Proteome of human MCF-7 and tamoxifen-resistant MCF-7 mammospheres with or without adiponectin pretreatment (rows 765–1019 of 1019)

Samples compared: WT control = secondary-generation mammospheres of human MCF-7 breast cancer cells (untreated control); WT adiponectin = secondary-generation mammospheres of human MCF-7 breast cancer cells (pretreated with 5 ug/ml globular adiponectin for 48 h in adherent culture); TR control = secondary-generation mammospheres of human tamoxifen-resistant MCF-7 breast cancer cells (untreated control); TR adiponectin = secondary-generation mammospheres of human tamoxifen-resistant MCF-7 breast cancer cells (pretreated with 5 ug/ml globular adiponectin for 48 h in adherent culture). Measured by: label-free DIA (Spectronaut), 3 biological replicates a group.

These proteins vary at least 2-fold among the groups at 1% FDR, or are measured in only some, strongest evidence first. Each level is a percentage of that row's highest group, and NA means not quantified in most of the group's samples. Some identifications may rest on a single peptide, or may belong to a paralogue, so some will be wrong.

Symbol	Protein name	WT control	WT adiponectin	TR control	TR adiponectin
A0A2R8Y4P6	Uncharacterized protein	100	95	60	27
IFI35	Interferon-induced 35 kDa protein	96	100	42	46
ANKRD13A	Ankyrin repeat domain-containing protein 13A	95	100	44	41
SDF2	Stromal cell-derived factor 2	98	100	44	50
PYROXD1	Pyridine nucleotide-disulfide oxidoreductase domain-containing protein 1	100	60	35	37
EEF1AKMT4	EEF1A lysine methyltransferase 4	44	38	100	90
PPIA	Peptidyl-prolyl cis-trans isomerase A	100	87	49	41
RAB12	Ras-related protein Rab-12	54	50	100	97
IFT25	Intraflagellar transport protein 25 homolog	97	100	50	45
PES1	Pescadillo homolog	49	52	100	86
UBA3	NEDD8-activating enzyme E1 catalytic subunit	37	31	85	100
KRT19	Keratin, type I cytoskeletal 19	100	77	53	44
SFXN5	Sideroflexin-5	40	31	84	100
LYRM1	LYR motif-containing protein 1	37	48	96	100
NOB1	RNA-binding protein NOB1	47	41	100	85
PM20D2	Xaa-Arg dipeptidase	44	49	100	99
PPM1H	Protein phosphatase 1H	94	100	55	49
TBC1D24	TBC1 domain family member 24	100	80	27	34
AMDHD2	N-acetylglucosamine-6-phosphate deacetylase	100	91	66	40
PTMA	Prothymosin alpha	58	47	100	84
EPCAM	Epithelial cell adhesion molecule	44	46	93	100
CASP2	Caspase-2	50	41	100	89
AGR2	Anterior gradient protein 2 homolog	100	97	69	38
TRIM44	Tripartite motif-containing protein 44	39	61	100	95
GPD1L	Glycerol-3-phosphate dehydrogenase 1-like protein	92	100	50	46
CXXC1	CXXC-type zinc finger protein 1	100	86	51	48
ERVK3-1	Endogenous retrovirus group K3 member 1	29	28	74	100
RAB29	Ras-related protein Rab-7L1	98	100	50	46
PLEKHA7	Pleckstrin homology domain-containing family A member 7	92	100	30	34
PLCD1	1-phosphatidylinositol 4,5-bisphosphate phosphodiesterase delta-1	100	96	39	52
CIRBP	Cold-inducible RNA-binding protein	95	100	52	44
EFR3A	Protein EFR3 homolog A	44	50	100	95
GMPR2	GMP reductase 2	28	54	88	100
METTL1	tRNA (guanine-N(7)-)-methyltransferase	47	52	100	93
TSPO	Translocator protein	71	100	38	45
PDZD8	PDZ domain-containing protein 8	100	85	41	51
PCMTD1	Protein-L-isoaspartate O-methyltransferase domain-containing protein 1	89	100	51	38
HAUS2	HAUS augmin-like complex subunit 2	44	39	99	100
NUDT4B	Diphosphoinositol polyphosphate phosphohydrolase NUDT4B	47	50	87	100
RRP36	Ribosomal RNA processing protein 36 homolog	48	50	100	92
PLEKHA1	Pleckstrin homology domain-containing family A member 1	87	100	31	28
POLE3	DNA polymerase epsilon subunit 3	60	48	100	94
UPK2	Uroplakin-2	39	43	100	80
VPS13A	Intermembrane lipid transfer protein VPS13A	50	50	100	91
SPECC1	Cytospin-B	88	100	46	49
ENDOG	Endonuclease G, mitochondrial	41	37	98	100
MAP3K6	Mitogen-activated protein kinase kinase kinase 6	51	49	100	96
ECT2	Protein ECT2	51	45	100	100
EMC9	ER membrane protein complex subunit 9	30	32	90	100
SPINDOC	Spindlin interactor and repressor of chromatin-binding protein	48	42	99	100
IMPA2	Inositol monophosphatase 2	45	42	100	94
NOP56	Nucleolar protein 56	54	40	100	92
PTP4A1	Protein tyrosine phosphatase type IVA 1	40	48	73	100
DHRS7B	Dehydrogenase/reductase SDR family member 7B	96	100	54	47
CPSF7	Cleavage and polyadenylation specificity factor subunit 7	57	49	95	100
NDUFB4	NADH dehydrogenase [ubiquinone] 1 beta subcomplex subunit 4	53	49	100	96
MICU2	Calcium uptake protein 2, mitochondrial	98	100	50	47
PTGR1	Prostaglandin reductase 1	49	37	100	81
ACADS	Short-chain specific acyl-CoA dehydrogenase, mitochondrial	100	100	42	30
ZDHHC20	Palmitoyltransferase ZDHHC20	41	47	100	97
ERCC2	General transcription and DNA repair factor IIH helicase subunit XPD	38	38	100	91
UBE2C	Ubiquitin-conjugating enzyme E2 C	48	39	92	100
PSME1	Proteasome activator complex subunit 1	51	45	100	89
ITGA3	Integrin alpha-3	51	49	100	86
PHLDA2	Pleckstrin homology-like domain family A member 2	47	44	100	99
NPEPPS	Puromycin-sensitive aminopeptidase	100	91	49	49
SLX9	Ribosome biogenesis protein SLX9 homolog	57	50	100	97
LAMA4	Laminin subunit alpha-4	88	100	41	55
NDUFA7	NADH dehydrogenase [ubiquinone] 1 alpha subcomplex subunit 7	46	53	100	85
ATP2A1	Sarcoplasmic/endoplasmic reticulum calcium ATPase 1	92	100	36	35
MINDY3	Ubiquitin carboxyl-terminal hydrolase MINDY-3	100	97	68	49
SORL1	Sortilin-related receptor	49	49	100	89
CTTNBP2NL	CTTNBP2 N-terminal-like protein	96	100	47	53
KIAA0930	Uncharacterized protein KIAA0930	92	100	46	48
KIFC3	Kinesin-like protein KIFC3	88	100	48	53
IFRD2	Interferon-related developmental regulator 2	32	37	60	100
TRAPPC8	Trafficking protein particle complex subunit 8	100	91	38	60
ACAA2	3-ketoacyl-CoA thiolase, mitochondrial	100	99	53	44
RBFA	Putative ribosome-binding factor A, mitochondrial	41	42	100	86
SENP6	Sentrin-specific protease 6	46	32	91	100
RPL37	Large ribosomal subunit protein eL37	45	40	96	100
C3	Complement C3	85	100	43	44
TXNDC16	Thioredoxin domain-containing protein 16	100	95	46	50
SIPA1L3	Signal-induced proliferation-associated 1-like protein 3	42	51	100	89
PHB2	Prohibitin-2	100	89	61	48
RAB3GAP1	Rab3 GTPase-activating protein catalytic subunit	49	53	91	100
CBR4	3-oxoacyl-[acyl-carrier-protein] reductase	81	100	33	74
ZNF121	Zinc finger protein 121	64	64	100	33
PHAF1	Phagosome assembly factor 1	100	94	36	42
LAD1	Ladinin-1	61	49	100	98
C2orf69	Mitochondrial protein C2orf69	73	44	100	90
SYTL2	Synaptotagmin-like protein 2	48	56	100	81
CDC42EP4	Cdc42 effector protein 4	78	100	38	47
HNRNPL	Heterogeneous nuclear ribonucleoprotein L	35	30	71	100
CDC26	Anaphase-promoting complex subunit CDC26	42	39	100	93
PYURF	Protein preY, mitochondrial	46	33	74	100
SMYD5	Protein-lysine N-trimethyltransferase SMYD5	49	42	100	90
EPS8	Epidermal growth factor receptor kinase substrate 8	100	96	53	47
PATJ	InaD-like protein	90	100	44	59
DDX28	Probable ATP-dependent RNA helicase DDX28	39	51	89	100
CCDC174	Coiled-coil domain-containing protein 174	100	82	56	32
ISOC2	Isochorismatase domain-containing protein 2	33	41	100	91
EWSR1	RNA-binding protein EWS	48	48	100	90
ARB2A	Cotranscriptional regulator ARB2A	100	94	45	54
BRD9	Bromodomain-containing protein 9	99	34	100	58
ARF5	ADP-ribosylation factor 5	46	39	88	100
PCGF3	Polycomb group RING finger protein 3	99	100	69	35
AP4S1	AP-4 complex subunit sigma-1	57	50	100	90
TTC39C	Tetratricopeptide repeat protein 39C	100	89	54	47
SENP3	Sentrin-specific protease 3	100	93	58	49
TAPT1	Transmembrane anterior posterior transformation protein 1 homolog	64	100	36	47
RRAS2	Ras-related protein R-Ras2	37	65	100	89
ZNF326	DBIRD complex subunit ZNF326	48	51	85	100
DLG5	Disks large homolog 5	100	95	36	38
ORC6	Origin recognition complex subunit 6	44	34	88	100
LIMK1	LIM domain kinase 1	33	54	87	100
NUDT18	8-oxo-dGDP phosphatase NUDT18	100	97	39	77
KBTBD4	Kelch repeat and BTB domain-containing protein 4	100	98	41	46
MCM2	DNA replication licensing factor MCM2	48	45	96	100
ARFGEF2	Brefeldin A-inhibited guanine nucleotide-exchange protein 2	85	100	50	65
DNAJC3	DnaJ homolog subfamily C member 3	42	49	100	94
PDZD11	PDZ domain-containing protein 11	100	94	56	48
TSR3	18S rRNA aminocarboxypropyltransferase	46	50	100	99
UPF3A	Regulator of nonsense transcripts 3A	97	100	40	61
DPH1	2-(3-amino-3-carboxypropyl)histidine synthase subunit 1	33	50	100	82
NKIRAS2	NF-kappa-B inhibitor-interacting Ras-like protein 2	95	100	41	49
LIMS1	LIM and senescent cell antigen-like-containing domain protein 1	45	46	73	100
ENO2	Gamma-enolase	99	100	61	34
METTL9	Protein-L-histidine N-pros-methyltransferase	39	40	100	100
PSMD4	26S proteasome non-ATPase regulatory subunit 4	58	39	100	88
ATP13A3	Polyamine-transporting ATPase 13A3	41	49	96	100
ATXN7	Ataxin-7	41	42	90	100
PSME2	Proteasome activator complex subunit 2	48	41	100	92
MAGED1	Melanoma-associated antigen D1	100	98	36	47
MEF2D	Myocyte-specific enhancer factor 2D	95	100	56	47
YIPF3	Protein YIPF3	100	80	53	44
ABCG2	Broad substrate specificity ATP-binding cassette transporter ABCG2	46	45	100	96
PIP4K2B	Phosphatidylinositol 5-phosphate 4-kinase type-2 beta	87	100	61	42
SRSF4	Serine/arginine-rich splicing factor 4	100	94	42	38
MTRES1	Mitochondrial transcription rescue factor 1	67	100	40	50
USP25	Ubiquitin carboxyl-terminal hydrolase 25	44	42	100	74
ANKRD16	Ankyrin repeat domain-containing protein 16	36	88	100	82
NDUFA11	NADH dehydrogenase [ubiquinone] 1 alpha subcomplex subunit 11	46	56	100	99
CCNB1	G2/mitotic-specific cyclin-B1	64	46	100	80
MGAT4A	Alpha-1,3-mannosyl-glycoprotein 4-beta-N-acetylglucosaminyltransferase A	46	53	90	100
MINK1	Misshapen-like kinase 1	100	97	53	48
SDR39U1	Epimerase family protein SDR39U1	41	51	100	92
RABEPK	Rab9 effector protein with kelch motifs	40	33	71	100
QNG1	Queuosine 5'-phosphate N-glycosylase/hydrolase	49	51	100	97
RASEF	Ras and EF-hand domain-containing protein	35	46	100	99
PARP12	Protein mono-ADP-ribosyltransferase PARP12	37	40	86	100
RNFT1	E3 ubiquitin-protein ligase RNFT1	100	83	40	40
HEATR3	HEAT repeat-containing protein 3	54	44	100	78
GSTM4	Glutathione S-transferase Mu 4	100	78	50	49
SMARCD1	SWI/SNF-related matrix-associated actin-dependent regulator of chromatin subfamily D member 1	50	37	100	91
FAM185A	Protein FAM185A	95	100	54	47
BLTP2	Bridge-like lipid transfer protein family member 2	100	76	53	36
MGME1	Mitochondrial genome maintenance exonuclease 1	97	100	65	47
NAA40	N-alpha-acetyltransferase 40	40	55	72	100
ATP5PF	ATP synthase peripheral stalk subunit F6, mitochondrial	58	42	100	100
EXOC7	Exocyst complex component 7	82	100	42	62
SDE2	Splicing regulator SDE2	100	95	60	38
RALGPS2	Ras-specific guanine nucleotide-releasing factor RalGPS2	100	72	47	45
CINP	Cyclin-dependent kinase 2-interacting protein	94	100	39	49
NKAP	NF-kappa-B-activating protein	55	47	82	100
DUT	Deoxyuridine 5'-triphosphate nucleotidohydrolase	53	46	100	95
GINS4	DNA replication complex GINS protein SLD5	60	47	100	84
CPNE3	Copine-3	88	100	47	56
UNK	RING finger protein unkempt homolog	71	100	39	42
ZBTB10	Zinc finger and BTB domain-containing protein 10	51	49	91	100
ORC1	Origin recognition complex subunit 1	58	38	98	100
PCSK1N	ProSAAS	50	46	78	100
ITGB5	Integrin beta-5	97	100	48	66
NUFIP1	FMR1-interacting protein NUFIP1	39	62	90	100
PEMT	Phosphatidylethanolamine N-methyltransferase	50	48	100	91
STX8	Syntaxin-8	71	100	45	50
ADCY9	Adenylate cyclase type 9	73	38	81	100
CXCR4	C-X-C chemokine receptor type 4	36	38	100	93
TMEM59	Transmembrane protein 59	61	36	100	72
CUEDC1	CUE domain-containing protein 1	48	38	100	90
OXLD1	Oxidoreductase-like domain-containing protein 1	73	100	44	60
PLXNA3	Plexin-A3	100	89	48	47
ARHGEF17	Rho guanine nucleotide exchange factor 17	96	100	46	41
UBE3B	Ubiquitin-protein ligase E3B	100	98	37	61
MGST2	Microsomal glutathione S-transferase 2	92	100	48	50
NRAS	GTPase NRas	40	42	97	100
NUCKS1	Nuclear ubiquitous casein and cyclin-dependent kinase substrate 1	50	48	89	100
PHF21A	PHD finger protein 21A	100	97	58	39
FBXL17	F-box/LRR-repeat protein 17	85	100	47	45
NUB1	NEDD8 ultimate buster 1	100	78	56	49
CPNE4	Copine-4	84	38	47	100
APAF1	Apoptotic protease-activating factor 1	59	100	37	52
SLC39A7	Zinc transporter SLC39A7	54	48	100	80
NUDT15	Nucleotide triphosphate diphosphatase NUDT15	42	47	94	100
SERINC5	Serine incorporator 5	44	41	51	100
NT5C3B	7-methylguanosine phosphate-specific 5'-nucleotidase	100	92	50	40
SLC31A1	High affinity copper uptake protein 1	62	42	100	83
CTNNA1	Catenin alpha-1	38	56	61	100
MAP6D1	MAP6 domain-containing protein 1	48	42	100	97
TNS2	Tensin-2	100	91	44	55
RIPOR1	Rho family-interacting cell polarization regulator 1	42	52	88	100
CDC20	Cell division cycle protein 20 homolog	75	43	100	90
TOR3A	Torsin-3A	59	43	100	85
PLAAT3	Phospholipase A and acyltransferase 3	100	94	46	57
DCLK1	Serine/threonine-protein kinase DCLK1	64	39	100	81
MYCBP2	E3 ubiquitin-protein ligase MYCBP2	100	92	44	60
AFG2A	ATPase family gene 2 protein homolog A	100	90	63	49
WASF3	Actin-binding protein WASF3	69	86	49	100
PGPEP1	Pyroglutamyl-peptidase 1	100	100	48	44
USP43	Ubiquitin carboxyl-terminal hydrolase 43	79	100	39	60
H2BC12/H2BC12L/H2BC5/…	Histone H2B type 1-K	100	82	55	45
CFAP410	Cilia- and flagella-associated protein 410	100	82	41	63
LAMP2	Lysosome-associated membrane glycoprotein 2	48	54	92	100
RWDD2B	RWD domain-containing protein 2B	40	52	97	100
TSPAN15	Tetraspanin-15	46	55	62	100
RNASEH1	Ribonuclease H1	40	60	100	70
ESF1	ESF1 homolog	46	56	100	88
AP5B1	AP-5 complex subunit beta-1	83	100	44	53
TCEAL1	Transcription elongation factor A protein-like 1	43	41	100	98
MPHOSPH10	U3 small nucleolar ribonucleoprotein protein MPP10	54	49	84	100
CLUH	Clustered mitochondria protein homolog	42	54	88	100
SAP30	Histone deacetylase complex subunit SAP30	45	68	97	100
B4GALT3	Beta-1,4-galactosyltransferase 3	47	50	42	100
CCM2	Cerebral cavernous malformations 2 protein	100	93	54	46
TBC1D30	TBC1 domain family member 30	58	50	87	100
CHMP5	Charged multivesicular body protein 5	90	100	52	48
AKAP17A	A-kinase anchor protein 17A	44	43	100	98
PRR12	Proline-rich protein 12	100	79	49	57
LRCH3	DISP complex protein LRCH3	50	54	90	100
ARL6IP6	ADP-ribosylation factor-like protein 6-interacting protein 6	100	84	51	45
PTGES	Prostaglandin E synthase	100	85	62	49
SRGAP1	SLIT-ROBO Rho GTPase-activating protein 1	97	100	50	63
RMI1	RecQ-mediated genome instability protein 1	52	49	84	100
ZC3H6	Zinc finger CCCH domain-containing protein 6	46	58	75	100
SUGP2	SURP and G-patch domain-containing protein 2	100	96	46	48
AKAP11	A-kinase anchor protein 11	49	50	74	100
POLR3D	DNA-directed RNA polymerase III subunit RPC4	54	50	92	100
STX16	Syntaxin-16	100	96	54	49
DCAF13	DDB1- and CUL4-associated factor 13	48	65	100	96
SLC7A6OS	Probable RNA polymerase II nuclear localization protein SLC7A6OS	59	48	100	100
MICAL1	[F-actin]-monooxygenase MICAL1	98	100	49	59
NDFIP1	NEDD4 family-interacting protein 1	50	45	100	79
FAU	Ubiquitin-like FUBI-ribosomal protein eS30 fusion protein	55	47	90	100
GALNT7	N-acetylgalactosaminyltransferase 7	59	46	100	82
DYNC2I2	Cytoplasmic dynein 2 intermediate chain 2	56	49	78	100
FKBPL	FK506-binding protein-like	86	100	46	87
RER1	Protein RER1	51	47	86	100
PGM2L1	Glucose 1,6-bisphosphate synthase	56	50	100	98
REXO2	Oligoribonuclease, mitochondrial	62	46	100	55
GLRX2	Glutaredoxin-2, mitochondrial	49	57	100	94
TRIP12	E3 ubiquitin-protein ligase	100	91	66	46
GNB1L	Guanine nucleotide-binding protein subunit beta-like protein 1	49	59	100	88
NMI	N-myc-interactor	81	100	46	47
FUNDC1	FUN14 domain-containing protein 1	48	53	100	84
SLC25A39	Mitochondrial glutathione transporter SLC25A39	100	76	48	62